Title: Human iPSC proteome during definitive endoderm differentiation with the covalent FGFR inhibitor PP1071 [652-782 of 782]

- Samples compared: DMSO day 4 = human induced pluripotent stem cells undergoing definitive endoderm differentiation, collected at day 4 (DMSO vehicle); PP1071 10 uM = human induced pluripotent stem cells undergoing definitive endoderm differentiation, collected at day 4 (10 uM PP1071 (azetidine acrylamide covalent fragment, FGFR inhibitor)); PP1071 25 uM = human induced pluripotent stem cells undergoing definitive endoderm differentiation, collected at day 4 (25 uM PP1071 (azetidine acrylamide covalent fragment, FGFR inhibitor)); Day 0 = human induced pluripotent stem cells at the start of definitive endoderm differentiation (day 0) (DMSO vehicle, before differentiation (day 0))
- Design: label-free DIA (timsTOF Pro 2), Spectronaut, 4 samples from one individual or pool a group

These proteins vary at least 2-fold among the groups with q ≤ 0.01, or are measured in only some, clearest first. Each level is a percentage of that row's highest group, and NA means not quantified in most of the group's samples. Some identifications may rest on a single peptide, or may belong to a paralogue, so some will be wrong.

gene	DMSO day 4	PP1071 10 uM	PP1071 25 uM	Day 0
HPS5	90	91	46	100
SLC7A6	44	100	96	40
ARG2	44	53	55	100
WDFY2	39	59	100	58
TBCK	72	83	100	48
PLS1	50	49	43	100
RAI1	59	48	100	40
FRAT2/FRAT1	42	100	62	45
TUFT1	53	51	48	100
TMEM87B	63	63	100	44
ARHGEF26	47	40	100	45
EPHA4	100	61	64	39
KCTD14	45	54	67	100
GSDME	40	56	100	66
PSEN1	62	68	100	45
TMEM135	90	100	NA	38
LOXL2	56	73	100	48
PIK3CB	54	41	100	41
MTPN	90	65	40	100
LIN37	55	44	100	54
SGTA	100	65	49	98
SFXN4	56	70	100	48
LRRC20	68	49	50	100
ZNHIT6	42	100	75	58
NADK	41	56	100	60
SPP1	NA	42	100	53
CGAS	45	62	100	73
SDF2L1	98	80	42	100
RBKS	100	73	45	44
ABCC4	100	46	61	45
RAB17	65	100	NA	46
C1QBP	58	51	43	100
PCTP	83	78	100	50
PTMA	66	54	36	100
CYFIP2	61	45	64	100
WDR62	47	54	100	65
ATOX1	100	66	45	88
TTC39B	100	84	94	49
SYNJ1	99	100	88	46
PKP3	44	84	NA	100
TRMT13	57	62	100	47
TSPAN6	63	38	58	100
CBX8	100	69	73	45
STX6	58	50	48	100
CHSY1	57	72	100	48
FAM228B	70	94	100	49
GNG12	68	43	NA	100
ZIC5	57	55	46	100
TAP1	NA	44	NA	100
FGFR1	77	100	47	48
SLC25A44	81	100	92	47
JCAD	100	86	69	44
UCHL3	73	59	47	100
SHARPIN	100	40	NA	83
MFSD3	58	43	69	100
PLCXD1	51	48	85	100
SORBS2	62	46	64	100
LSM3	87	78	46	100
MGAT5	100	69	NA	50
PINX1	74	74	39	100
ACP6	100	NA	NA	40
CAB39L	47	61	100	NA
TEDC1	100	44	NA	65
ZIC3	100	70	43	72
ZNF791	50	NA	100	43
C1orf174	52	40	100	55
BRF2	51	100	NA	43
ZMYND11	46	51	100	40
BCL7C	100	64	54	47
HPCAL1	64	46	NA	100
FADD	99	73	49	100
RNF181	83	71	48	100
DAB1	100	58	76	45
PCBP4	100	62	52	47
STEAP3	50	100	NA	85
SYN2	56	46	NA	100
LPIN1	97	70	100	42
C15orf40	74	59	49	100
NECTIN1	66	59	46	100
CAMLG	61	88	100	49
FAM171A1	49	85	100	42
COX18	45	55	92	100
OCIAD2	69	50	49	100
TERF1	57	57	43	100
NDEL1	47	44	100	45
SLC17A5	42	76	98	100
RPLP2	92	69	47	100
S100A11	94	100	81	48
CIBAR1	100	50	55	64
DNASE2	51	45	46	100
SLC27A3	100	58	47	65
BPGM	53	60	100	47
DMAC2L	49	57	100	55
PTPRM	100	62	44	92
SDHD	71	50	56	100
CCDC28B	46	49	NA	100
C16orf87	50	46	100	76
IFITM3	61	81	47	100
TMEM132A	85	74	100	49
CALB1	100	62	59	46
CAV3/CAV1	55	92	100	48
FAM168A	82	100	NA	43
BLOC1S4	98	100	46	83
ING3	100	45	NA	78
TAF10	65	46	100	64
ARHGAP8	47	58	59	100
SOX11	50	97	100	52
ZNF483	48	51	78	100
CDCA8	61	56	48	100
DCC	90	100	91	47
METTL14	97	95	45	100
PAMR1	95	100	NA	45
VASN	100	62	54	50
DPH6	48	54	58	100
MIDEAS	80	49	NA	100
TIMM8B	83	46	NA	100
LGR4	54	75	100	49
SLC20A2	59	48	50	100
GRB7	53	73	49	100
SULF2	100	67	68	47
CDR2	46	80	100	47
RNASET2	48	69	56	100
KLHL42	55	54	100	48
STAP2	48	74	100	71
SLC12A5	100	48	NA	83
HPSE	50	NA	NA	100
CDC42SE2	100	67	50	56
PPP1R3D	84	94	100	48
GMEB1	55	48	100	76
TADA2B	55	66	100	50
GREB1L	60	87	100	49